**Saccharomyces cerevisiae proteome over a beer fermentation time course**

Brewing yeast was sampled from the start of a beer wort fermentation and then at intervals up to five days. Early on the cells grow quickly on wort sugars, mainly maltose with some glucose. As sugars run out and ethanol builds up they slow down and enter a stationary, stress-adapted state. Stationary yeast typically stores trehalose and glycogen and makes heat shock proteins.

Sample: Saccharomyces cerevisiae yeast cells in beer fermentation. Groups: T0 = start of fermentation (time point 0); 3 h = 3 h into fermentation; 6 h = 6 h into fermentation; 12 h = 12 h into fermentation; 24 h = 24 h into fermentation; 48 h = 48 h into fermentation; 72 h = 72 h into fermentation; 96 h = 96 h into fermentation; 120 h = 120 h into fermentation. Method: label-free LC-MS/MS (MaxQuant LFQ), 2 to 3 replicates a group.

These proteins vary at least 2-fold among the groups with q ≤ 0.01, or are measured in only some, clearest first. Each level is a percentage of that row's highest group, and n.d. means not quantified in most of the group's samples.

gene	name	T0	3 h	6 h	12 h	24 h	48 h	72 h	96 h	120 h
GPH1	Glycogen phosphorylase	55	56	53	11	2	47	68	100	81
SUC2	Invertase 2	93	100	83	29	3	55	47	49	64
ENO1	Enolase 1	20	20	15	8	34	96	90	84	100
HSP31	Glutathione-independent glyoxalase HSP31	9	9	6	11	18	100	73	92	95
INO1	Inositol-3-phosphate synthase	23	30	21	9	2	38	63	77	100
YMR090W	UPF0659 protein YMR090W	10	7	2	2	2	72	77	88	100
TDH1	Glyceraldehyde-3-phosphate dehydrogenase 1	22	25	21	8	18	77	100	99	95
TRX2	Thioredoxin-2	11	7	6	n.d.	7	75	79	100	87
HSP26	Heat shock protein 26	11	11	9	n.d.	n.d.	66	68	85	100
AMS1	Alpha-mannosidase	3	n.d.	n.d.	n.d.	13	55	80	78	100
RPS31/RPL40B/RPL40A/…	Ubiquitin-ribosomal protein eS31 fusion protein	78	98	100	55	15	14	14	15	16
RPS19B/RPS19A	Small ribosomal subunit protein eS19B	64	81	100	68	34	12	12	13	13
YDL124W	NADPH-dependent alpha-keto amide reductase	16	26	10	6	17	87	83	90	100
TSL1	Trehalose synthase complex regulatory subunit TSL1	11	n.d.	n.d.	n.d.	3	56	90	100	92
GRE2	NADPH-dependent methylglyoxal reductase GRE2	n.d.	n.d.	n.d.	8	44	94	83	82	100
YNL134C	Uncharacterized protein YNL134C	9	13	11	n.d.	32	96	100	81	98
RPL38	Large ribosomal subunit protein eL38	82	87	99	100	45	18	19	22	14
RTC3	Restriction of telomere capping protein 3	64	n.d.	n.d.	6	17	100	77	84	58
RPP2B	Large ribosomal subunit protein P2B	68	73	100	61	32	17	11	12	15
TPS1	Alpha,alpha-trehalose-phosphate synthase [UDP-forming] 56 kDa subunit	11	7	12	4	13	99	93	60	100
PGM2	Phosphoglucomutase 2	51	81	46	19	5	51	86	100	79
CPR1	Peptidyl-prolyl cis-trans isomerase	29	33	26	14	42	83	80	96	100
DBP2	ATP-dependent RNA helicase DBP2	13	28	50	100	42	19	18	17	15
GLK1	Glucokinase-1	54	46	42	19	34	92	100	94	94
HSP78	Heat shock protein 78, mitochondrial	45	n.d.	37	15	n.d.	95	92	79	100
EGD2	Nascent polypeptide-associated complex subunit alpha	78	100	96	84	63	23	23	27	22
RGI1	Respiratory growth induced protein 1	71	73	44	18	14	88	93	100	87
HXK1	Hexokinase-1	79	100	71	23	10	68	66	68	67
EFB1	Elongation factor 1-beta	51	50	62	100	47	29	20	19	17
YPR1	Aldehyde reductase YPR1	24	29	25	17	52	90	100	91	94
RPL13B/RPL13A	Large ribosomal subunit protein eL13B	59	50	67	100	42	24	24	26	21
RPS25A/RPS25B	Small ribosomal subunit protein eS25A	72	78	100	72	28	16	15	16	24
RPP2A	Large ribosomal subunit protein P2A	100	74	69	67	35	16	14	16	14
SUB2	ATP-dependent RNA helicase SUB2	15	n.d.	n.d.	57	72	92	100	80	87
RPL32	Large ribosomal subunit protein eL32	77	65	85	100	51	19	19	25	17
HSP10	10 kDa heat shock protein, mitochondrial	81	98	100	76	40	17	15	18	19
APE3	Aminopeptidase Y	70	100	93	60	23	14	18	17	19
RPL35B/RPL35A	Large ribosomal subunit protein uL29B	60	59	68	100	48	17	21	25	18
AHP1	Peroxiredoxin AHP1	24	10	n.d.	6	11	100	76	45	58
RPS24B/RPS24A	Small ribosomal subunit protein eS24B	58	58	76	100	47	25	22	23	21
YNR034W-A	Uncharacterized protein YNR034W-A	82	97	65	27	7	85	73	100	89
EMI2	Putative glucokinase-2	64	83	57	17	7	79	94	100	87
RPP0	Large ribosomal subunit protein uL10	69	63	74	100	53	29	30	27	24
ADE17	Bifunctional purine biosynthesis protein ADE17	15	21	47	61	81	91	100	97	90
YGP1	Protein YGP1	32	30	31	13	20	65	76	100	98
BFR1	Nuclear segregation protein BFR1	78	66	79	100	47	24	26	29	23
ARO1	Pentafunctional AROM polypeptide	28	14	n.d.	8	35	66	87	91	100
HIS4	Histidine biosynthesis trifunctional protein	12	22	21	27	57	87	100	93	78
SHM2	Serine hydroxymethyltransferase, cytosolic	13	10	36	63	63	96	100	94	94
HSP104	Heat shock protein 104	61	55	58	23	32	93	98	94	100
TIF3	Eukaryotic translation initiation factor 4B	37	29	39	100	39	21	15	17	15
RPL26B/RPL26A	Large ribosomal subunit protein uL24B	53	55	68	100	43	20	23	24	20
PRB1	Cerevisin	64	74	64	25	23	51	69	79	100
RPL25	Large ribosomal subunit protein uL23	69	70	79	100	45	25	27	28	25
LAP3	Cysteine proteinase 1, mitochondrial	33	30	21	16	30	75	94	100	97
NHP2	H/ACA ribonucleoprotein complex subunit NHP2	65	70	98	100	36	20	22	22	21
DAK1	Dihydroxyacetone kinase 1	43	48	39	29	69	90	93	95	100
PRX1	Peroxiredoxin PRX1, mitochondrial	49	51	43	19	24	85	77	82	100
IMA1	Oligo-1,6-glucosidase IMA1	71	100	73	25	21	32	31	29	25
RPL28	Large ribosomal subunit protein uL15	81	85	100	66	46	22	23	22	27
LYS12	Homoisocitrate dehydrogenase, mitochondrial	20	24	33	44	56	97	100	91	93
CAR2	Ornithine aminotransferase	11	59	53	32	47	88	98	100	91
HRI1	Protein HRI1	23	37	28	28	61	100	84	80	93
SSA2	Heat shock protein SSA2	54	64	65	100	63	24	21	27	21
ADE12	Adenylosuccinate synthetase	18	n.d.	58	77	87	95	96	100	91
HSP82	ATP-dependent molecular chaperone HSP82	42	38	29	16	35	100	86	81	97
UBA1	Ubiquitin-activating enzyme E1 1	n.d.	13	n.d.	20	75	92	92	100	93
HTB2/HTB1	Histone H2B.2	63	80	100	74	40	27	30	34	34
DLD3	D-2-hydroxyglutarate--pyruvate transhydrogenase DLD3	17	25	20	18	100	99	84	59	40
RLI1	Translation initiation factor RLI1	19	n.d.	n.d.	100	76	54	63	72	68
FRD1	Fumarate reductase 1	36	57	38	35	100	93	91	88	87
ECM33	Cell wall protein ECM33	51	59	78	100	46	n.d.	19	22	n.d.
SSA1	Heat shock protein SSA1	81	63	56	25	48	100	89	86	88
POR1	Non-selective voltage-gated ion channel 1	59	50	62	29	38	85	87	93	100
PST2	Protoplast secreted protein 2	61	n.d.	n.d.	18	51	100	80	84	84
ALD4	Potassium-activated aldehyde dehydrogenase, mitochondrial	48	34	n.d.	15	n.d.	80	80	80	100
ERG1	Squalene epoxidase ERG1	23	22	26	29	60	50	81	75	100
STM1	Suppressor protein STM1	56	65	80	100	79	24	21	23	23
PRC1	Carboxypeptidase Y	46	60	51	23	22	74	74	80	100
ADE1	Phosphoribosylaminoimidazole-succinocarboxamide synthase	n.d.	n.d.	23	17	39	87	100	99	92
RPS20	Small ribosomal subunit protein uS10	55	45	58	100	56	28	28	30	26
MRP8	Uncharacterized protein MRP8	51	n.d.	15	13	39	100	82	74	79
RPS5	Small ribosomal subunit protein uS7	90	63	79	100	56	37	33	34	30
RPS15	Small ribosomal subunit protein uS19	54	66	94	100	54	18	24	24	20
KGD1	2-oxoglutarate dehydrogenase, mitochondrial	n.d.	n.d.	33	n.d.	26	59	78	81	100
FPR3	Peptidyl-prolyl cis-trans isomerase	n.d.	n.d.	75	100	47	33	26	27	26
PWP1	Periodic tryptophan protein 1	26	n.d.	66	100	41	26	10	n.d.	23
MGE1	GrpE protein homolog, mitochondrial	64	73	95	100	51	45	37	32	33
CIT1	Citrate synthase, mitochondrial	65	43	56	29	20	82	96	89	100
PIL1	Sphingolipid long chain base-responsive protein PIL1	84	75	88	100	48	38	35	44	39
RPS17B/RPS17A	Small ribosomal subunit protein eS17B	65	54	72	100	66	37	39	37	31
CDC19	Pyruvate kinase 1	47	40	43	47	69	99	100	92	100
YMR099C	Glucose-6-phosphate 1-epimerase	54	60	n.d.	21	56	100	99	80	95
RPS7B	Small ribosomal subunit protein eS7B	70	53	69	100	44	36	34	29	25
CDC33	Eukaryotic translation initiation factor 4E	50	44	56	100	57	40	35	30	35
ADE3	C-1-tetrahydrofolate synthase, cytoplasmic	28	20	40	49	87	100	97	92	90
RPL11B/RPL11A	Large ribosomal subunit protein uL5B	62	57	75	100	57	37	33	32	34
LYS9	Saccharopine dehydrogenase [NADP(+), L-glutamate-forming]	16	51	43	62	89	87	100	86	82
RPL19B/RPL19A	Large ribosomal subunit protein eL19	47	46	54	100	55	30	32	35	27
NPL3	Serine/arginine (SR)-type shuttling mRNA binding protein NPL3	34	36	49	100	64	34	30	36	35
RPS27B/RPS27A	Small ribosomal subunit protein eS27B	71	74	85	100	96	33	35	39	35
GRE3	NADPH-dependent aldose reductase GRE3	30	43	n.d.	n.d.	23	69	81	84	100
PNC1	Nicotinamidase	71	84	78	32	46	100	87	90	99
PMA1/PMA2	Plasma membrane ATPase 1	26	39	45	53	72	55	62	100	75
RPL17A	Large ribosomal subunit protein uL22A	74	58	82	100	49	n.d.	40	30	36
NPT1	Nicotinate phosphoribosyltransferase	26	n.d.	n.d.	n.d.	82	85	94	97	100
GPP2	Glycerol-1-phosphate phosphohydrolase 2	31	n.d.	n.d.	n.d.	32	100	93	94	86
RPS23B/RPS23A	Small ribosomal subunit protein uS12B	50	50	74	100	61	21	27	36	27
RPS1A	Small ribosomal subunit protein eS1A	45	38	57	100	55	29	30	34	29
YPL225W	Protein PBDC1 homolog	45	40	32	50	61	100	94	91	96
TRP5	Tryptophan synthase	73	17	40	30	100	95	95	95	88
CHC1	Clathrin heavy chain	n.d.	n.d.	n.d.	9	20	28	59	86	100
TMA19	Translationally-controlled tumor protein homolog	51	66	71	100	65	47	40	39	39
ABP1	Actin-binding protein	34	n.d.	n.d.	57	100	98	75	76	60
GUK1	Guanylate kinase	77	92	84	38	29	96	89	90	100
SRV2	Adenylyl cyclase-associated protein	84	n.d.	n.d.	23	76	100	100	88	88
ARB1	ABC transporter ATP-binding protein ARB1	30	24	31	100	60	51	54	58	54
HSP60	Heat shock protein 60, mitochondrial	94	95	100	73	41	53	50	49	57
GET3	ATPase GET3	n.d.	79	n.d.	29	68	100	95	96	93
RPS12	Small ribosomal subunit protein eS12	64	57	64	100	56	36	32	33	36
RPL6B	Large ribosomal subunit protein eL6B	46	34	47	100	76	54	55	46	53
MDH1	Malate dehydrogenase, mitochondrial	86	100	78	51	34	85	71	81	93
MET17	Homocysteine/cysteine synthase	54	54	43	47	88	96	86	86	100
RPL27B/RPL27A	Large ribosomal subunit protein eL27B	71	68	77	100	66	28	28	35	32
DPS1	Aspartate--tRNA ligase, cytoplasmic	35	41	40	56	71	96	98	97	100
SSC1	Import motor subunit, mitochondrial	91	96	100	83	45	53	49	55	56
ADE13	Adenylosuccinate lyase	n.d.	24	n.d.	41	53	75	100	93	85
VMA10	V-type proton ATPase subunit G	90	100	96	73	82	51	36	41	31
GTT1	Glutathione S-transferase 1	n.d.	n.d.	n.d.	n.d.	23	75	81	88	100
ARO3	Phospho-2-dehydro-3-deoxyheptonate aldolase, phenylalanine-inhibited	54	62	n.d.	28	64	85	85	100	90
FPR1	FK506-binding protein 1	63	100	82	41	41	75	70	79	83
SHM1	Serine hydroxymethyltransferase, mitochondrial	77	72	84	100	44	44	44	41	47
RPS11B/RPS11A	Small ribosomal subunit protein uS17B	38	30	42	100	100	57	68	69	55
RPL30	Large ribosomal subunit protein eL30	61	33	48	94	100	95	88	71	81
ILV2	Acetolactate synthase catalytic subunit, mitochondrial	86	67	81	100	84	62	45	43	37
RPS3	Small ribosomal subunit protein uS3	35	26	38	100	63	46	45	45	47
SAM1	S-adenosylmethionine synthase 1	n.d.	n.d.	n.d.	100	62	28	22	21	28
FPR4	FK506-binding protein 4	n.d.	n.d.	n.d.	100	43	n.d.	n.d.	27	21
UGP1	UTP--glucose-1-phosphate uridylyltransferase	90	78	75	43	49	100	98	92	100
TFS1	Carboxypeptidase Y inhibitor	26	n.d.	n.d.	n.d.	19	77	86	100	83
LYS1	Saccharopine dehydrogenase [NAD(+), L-lysine-forming]	n.d.	n.d.	n.d.	n.d.	35	77	100	88	86
RPS7A	Small ribosomal subunit protein eS7A	100	66	76	86	53	45	45	38	35
RPL18B/RPL18A	Large ribosomal subunit protein eL18B	49	36	50	100	54	31	34	44	36
MMF1	Protein MMF1, mitochondrial	74	100	88	54	76	50	44	47	49
APE1	Vacuolar aminopeptidase 1	58	54	45	21	n.d.	35	67	73	100
NSR1	Nuclear localization sequence-binding protein	50	70	86	100	85	42	34	42	36
RPL2B/RPL2A	Large ribosomal subunit protein uL2B	63	59	74	100	54	43	43	32	42
RPS8B/RPS8A	Small ribosomal subunit protein eS8B	69	59	77	100	66	34	32	33	37
OYE3	NADPH dehydrogenase 3	n.d.	n.d.	n.d.	n.d.	n.d.	31	47	70	100
RPL6A	Large ribosomal subunit protein eL6A	43	37	50	100	85	50	50	44	44
STI1	Heat shock protein STI1	67	72	78	100	57	44	37	37	38
TSA1	Peroxiredoxin TSA1	46	46	43	29	26	96	86	77	100
GCD11	Eukaryotic translation initiation factor 2 subunit gamma	51	34	50	100	94	70	72	77	79
PAB1	Polyadenylate-binding protein, cytoplasmic and nuclear	52	49	60	100	56	43	35	34	37
THR4	Threonine synthase	68	100	92	69	56	45	47	47	44
ARC1	tRNA-aminoacylation cofactor ARC1	81	83	100	88	59	49	43	55	50
PDX3	Pyridoxamine 5'-phosphate oxidase	n.d.	n.d.	n.d.	28	63	100	94	89	87
SER3	D-3-phosphoglycerate dehydrogenase 1	n.d.	n.d.	n.d.	n.d.	39	86	94	100	89
ADE16	Bifunctional purine biosynthesis protein ADE16	39	59	36	40	61	85	100	88	82
PRE5	Proteasome subunit alpha type-6	49	36	45	55	57	87	81	84	100
RPL10	Large ribosomal subunit protein uL16	64	51	68	100	68	43	45	34	34
YRA1	RNA annealing protein YRA1	76	84	n.d.	100	36	n.d.	n.d.	33	n.d.
HMF1	Protein HMF1	52	61	40	25	37	79	87	100	81
TPS2	Trehalose-phosphatase	n.d.	n.d.	n.d.	n.d.	34	86	100	96	97
APE2	Aminopeptidase 2, mitochondrial	44	82	75	32	40	56	73	100	82
RPS1B	Small ribosomal subunit protein eS1B	41	n.d.	59	100	59	38	40	40	38
FRS1	Phenylalanine--tRNA ligase beta subunit	n.d.	n.d.	32	50	87	94	100	83	82
GPD1	Glycerol-3-phosphate dehydrogenase [NAD(+)] 1	63	n.d.	n.d.	n.d.	50	100	97	100	95
SCL1	Proteasome subunit alpha type-1	n.d.	n.d.	n.d.	41	57	88	86	89	100
LPD1	Dihydrolipoyl dehydrogenase, mitochondrial	82	100	95	69	42	54	54	48	58
RPS6B/RPS6A	Small ribosomal subunit protein eS6B	60	53	67	100	69	44	41	39	45
MET3	Sulfate adenylyltransferase	n.d.	n.d.	n.d.	45	70	90	100	83	90
URA5	Orotate phosphoribosyltransferase 1	55	70	83	100	n.d.	31	n.d.	39	35
RPS18B/RPS18A	Small ribosomal subunit protein uS13B	49	39	54	100	85	49	46	48	43
ATP1	ATP synthase subunit alpha, mitochondrial	62	66	75	59	34	91	95	82	100
LAT1	Dihydrolipoyllysine-residue acetyltransferase component of pyruvate dehydrogenase complex, mitochondrial	35	n.d.	35	46	69	100	88	92	82
ASC1	Small ribosomal subunit protein RACK1	69	74	88	100	63	48	40	36	40
LSP1	Sphingolipid long chain base-responsive protein LSP1	100	98	96	44	33	42	35	50	41
TIF5	Eukaryotic translation initiation factor 5	50	50	n.d.	100	64	49	41	42	39
RPS13	Small ribosomal subunit protein uS15	47	29	43	100	58	34	35	33	39
RIM1	Single-stranded DNA-binding protein RIM1, mitochondrial	80	87	100	89	58	49	50	54	52
ERG11	Lanosterol 14-alpha demethylase CYP51	93	n.d.	n.d.	20	29	81	100	50	97
ERG6	Sterol 24-C-methyltransferase ERG6	55	44	43	39	66	100	97	59	89
SEC31	Protein transport protein SEC31	76	32	65	59	83	100	84	76	86
TIF35	Eukaryotic translation initiation factor 3 subunit G	n.d.	n.d.	n.d.	100	59	32	n.d.	34	n.d.
OLA1	Obg-like ATPase 1	36	35	48	81	90	82	87	100	84
ARO2	Chorismate synthase ARO2	73	72	76	100	71	52	48	47	45
TUB2	Tubulin beta chain	71	44	47	42	77	99	100	95	81
URA2	Multifunctional protein URA2	42	43	61	69	83	72	89	100	88
YGL039W	Putative uncharacterized oxidoreductase YGL039W	75	56	44	21	60	100	87	67	63
CIC1	Proteasome-interacting protein CIC1	n.d.	n.d.	n.d.	100	n.d.	n.d.	n.d.	n.d.	32
OYE2	NADPH dehydrogenase 2	37	63	62	100	97	85	81	72	85
NCP1	NADPH--cytochrome P450 reductase	72	68	69	46	71	100	98	88	100
ADE57	Bifunctional purine biosynthetic protein ADE5,7	22	43	52	55	100	87	88	85	79
UTR2	Congo red hypersensitive protein 2	n.d.	n.d.	n.d.	100	41	n.d.	n.d.	n.d.	n.d.
RPL14B/RPL14A	Large ribosomal subunit protein eL14B	75	42	74	100	82	78	76	61	73
SER1	Phosphoserine aminotransferase	n.d.	n.d.	n.d.	32	91	85	100	78	66
ALD6	Magnesium-activated aldehyde dehydrogenase, cytosolic	45	48	57	100	93	74	66	63	60
SAH1	Adenosylhomocysteinase	69	100	81	55	42	46	52	69	69
ADO1	Adenosine kinase	62	100	86	43	48	91	86	83	82
RPL16B	Large ribosomal subunit protein uL13B	49	n.d.	47	100	51	35	35	31	32
SUI3	Eukaryotic translation initiation factor 2 subunit beta	n.d.	n.d.	n.d.	100	50	31	36	32	31
RPG1	Eukaryotic translation initiation factor 3 subunit A	43	46	47	100	44	27	35	35	29
ARO8	Aromatic/aminoadipate aminotransferase 1	42	77	60	57	100	70	75	66	71
FAA4	Long-chain-fatty-acid--CoA ligase 4	43	n.d.	n.d.	34	54	56	84	100	90
ACC1	Acetyl-CoA carboxylase	66	35	60	43	44	54	79	91	100
WTM1	Transcriptional modulator WTM1	92	100	90	49	62	84	73	77	88
RPS4B/RPS4A	Small ribosomal subunit protein eS4B	60	52	60	100	63	43	44	45	45
FAS1	Fatty acid synthase subunit beta	68	60	61	42	60	75	88	97	100
RTN1	Reticulon-like protein 1	n.d.	n.d.	n.d.	100	n.d.	n.d.	44	51	33
GPP1	Glycerol-1-phosphate phosphohydrolase 1	47	78	68	40	63	100	94	99	91
TPI1	Triosephosphate isomerase	47	62	48	45	70	100	83	69	92
IDP1	Isocitrate dehydrogenase [NADP], mitochondrial	n.d.	n.d.	n.d.	42	58	89	100	90	91
RKI1	Ribose-5-phosphate isomerase	52	n.d.	56	100	67	35	n.d.	n.d.	n.d.
DCS1	m7GpppX diphosphatase	n.d.	n.d.	n.d.	n.d.	49	83	100	98	94
SAC6	Fimbrin	43	n.d.	51	41	50	79	100	98	90
MDH3	Malate dehydrogenase, peroxisomal	53	n.d.	n.d.	33	32	94	100	87	94
NIP1	Eukaryotic translation initiation factor 3 subunit C	n.d.	n.d.	n.d.	100	37	38	56	63	62
RPS16B/RPS16A	Small ribosomal subunit protein uS9B	46	38	53	100	63	45	52	51	47
SAM2	S-adenosylmethionine synthase 2	89	100	85	50	90	68	61	55	60
RPL5	Large ribosomal subunit protein uL18	75	50	81	100	59	46	44	46	49
RPS10A/RPS10B	Small ribosomal subunit protein eS10A	84	65	70	100	64	57	55	34	46
CCT2	T-complex protein 1 subunit beta	54	58	75	100	62	48	49	56	47
DUG1	Cys-Gly metallodipeptidase DUG1	53	51	n.d.	36	89	100	82	80	84
FUR1	Uracil phosphoribosyltransferase	65	59	71	100	63	45	46	54	46
RPL3	Large ribosomal subunit protein uL3	40	39	53	100	60	41	46	42	41
HTS1	Histidine--tRNA ligase, mitochondrial	43	n.d.	n.d.	34	97	95	100	88	88
EBP2	rRNA-processing protein EBP2	n.d.	n.d.	n.d.	100	33	n.d.	n.d.	n.d.	n.d.
YML131W	Uncharacterized membrane protein YML131W	n.d.	n.d.	n.d.	n.d.	n.d.	35	51	100	83
MAE1	NAD-dependent malic enzyme, mitochondrial	38	45	n.d.	74	100	69	81	69	66
TAL1	Transaldolase	84	93	100	47	62	81	88	87	93
SOD1	Superoxide dismutase [Cu-Zn]	61	100	82	40	46	46	52	63	55
ZWF1	Glucose-6-phosphate 1-dehydrogenase	60	44	36	43	39	77	100	85	95
PUP3	Proteasome subunit beta type-3	n.d.	n.d.	n.d.	n.d.	40	89	84	67	100
YMR315W	Uncharacterized protein YMR315W	70	47	n.d.	n.d.	44	100	95	99	88
HEM13	Oxygen-dependent coproporphyrinogen-III oxidase	73	100	78	48	72	89	80	77	100
RPL12B/RPL12A	Large ribosomal subunit protein uL11B	75	65	79	100	70	52	48	57	38
CPR5	Peptidyl-prolyl cis-trans isomerase D	n.d.	n.d.	n.d.	33	n.d.	100	85	90	73
RPL1B/RPL1A	Large ribosomal subunit protein uL1B	72	61	82	100	67	47	50	70	50
LSC2	Succinate--CoA ligase [ADP-forming] subunit beta, mitochondrial	48	n.d.	n.d.	n.d.	40	92	89	98	100
DUT1	Deoxyuridine 5'-triphosphate nucleotidohydrolase	n.d.	n.d.	n.d.	100	61	n.d.	n.d.	50	39
TIF4631	Eukaryotic initiation factor 4F subunit p150	n.d.	n.d.	35	100	52	40	42	47	39
DED1	ATP-dependent RNA helicase DED1	53	49	56	90	100	85	77	67	65
AIP1	Actin-interacting protein 1	n.d.	62	74	45	73	85	90	100	99
SNU13	13 kDa ribonucleoprotein-associated protein	n.d.	54	75	100	n.d.	n.d.	n.d.	44	n.d.
NOP1	rRNA 2'-O-methyltransferase fibrillarin	45	n.d.	43	100	75	50	54	50	54
MPM1	Mitochondrial peculiar membrane protein 1	n.d.	n.d.	n.d.	n.d.	n.d.	49	69	80	100
HHF1	Histone H4	62	70	100	88	57	36	54	57	72
KAR2	Endoplasmic reticulum chaperone BiP	74	77	82	51	49	94	86	73	100
APA1	Protein APA1	43	n.d.	n.d.	50	100	65	77	67	60
ZUO1	Zuotin	73	72	74	100	69	59	52	50	46
GAS1	1,3-beta-glucanosyltransferase GAS1	n.d.	n.d.	n.d.	100	68	40	n.d.	48	37
SPE3	Spermidine synthase SPE3	50	58	44	100	92	72	63	57	60
ACS2	Acetyl-coenzyme A synthetase 2	100	68	65	38	51	53	58	48	48
RPS2	Small ribosomal subunit protein uS5	59	38	61	100	77	56	54	50	48
RPL4A/RPL4B	Large ribosomal subunit protein uL4A	74	67	79	100	64	48	43	39	40
ENO2	Enolase 2	46	60	50	73	100	82	80	69	77
RPL20B/RPL20A	Large ribosomal subunit protein eL20B	61	40	64	100	92	60	58	52	52
GLC3	1,4-alpha-glucan-branching enzyme	57	45	n.d.	n.d.	n.d.	68	77	99	100
CAM1	Elongation factor 1-gamma 1	49	n.d.	58	54	42	70	81	100	91
KAP123	Importin subunit beta-4	77	86	90	100	72	48	65	73	69
HEM15	Ferrochelatase, mitochondrial	89	n.d.	n.d.	n.d.	48	98	100	n.d.	94
RNA1	Ran GTPase-activating protein 1	n.d.	n.d.	n.d.	42	71	77	86	100	89
IDH1	Isocitrate dehydrogenase [NAD] subunit 1, mitochondrial	100	51	71	42	53	100	86	80	75
NOP56	Nucleolar protein 56	45	50	63	100	84	67	70	83	75
ARG4	Argininosuccinate lyase	n.d.	100	73	n.d.	n.d.	49	57	71	62
RPT4	26S proteasome subunit RPT4	n.d.	n.d.	n.d.	49	50	88	95	100	89
RPC40	DNA-directed RNA polymerases I and III subunit RPAC1	n.d.	n.d.	n.d.	100	85	56	n.d.	60	48
ARA1	D-arabinose dehydrogenase [NAD(P)+] heavy chain	100	95	76	45	76	100	97	99	99
RAD23	UV excision repair protein RAD23	n.d.	n.d.	n.d.	100	88	62	49	51	48
POL30	Proliferating cell nuclear antigen	n.d.	47	n.d.	100	69	80	76	48	70
SAC1	Phosphatidylinositol-3-phosphatase SAC1	n.d.	n.d.	n.d.	n.d.	n.d.	50	74	84	100
PMI40	Mannose-6-phosphate isomerase	65	64	48	85	86	100	78	85	95

Ribosomal proteins and translation factors such as eS19, eL38, EGD2 and EFB1 are highest within the first 12 h and fall to roughly a third to an eighth of their peak from 48 h on. This fits the early burst of growth followed by slowdown. In the opposite direction, stress and storage-carbohydrate proteins (HSP26, TSL1, TPS1 and GRE2) climb sharply by 48 h, consistent with sugar depletion and stationary phase. Glycogen phosphorylase GPH1 is already at about half its peak at the start, dips at 12–24 h and then rises again.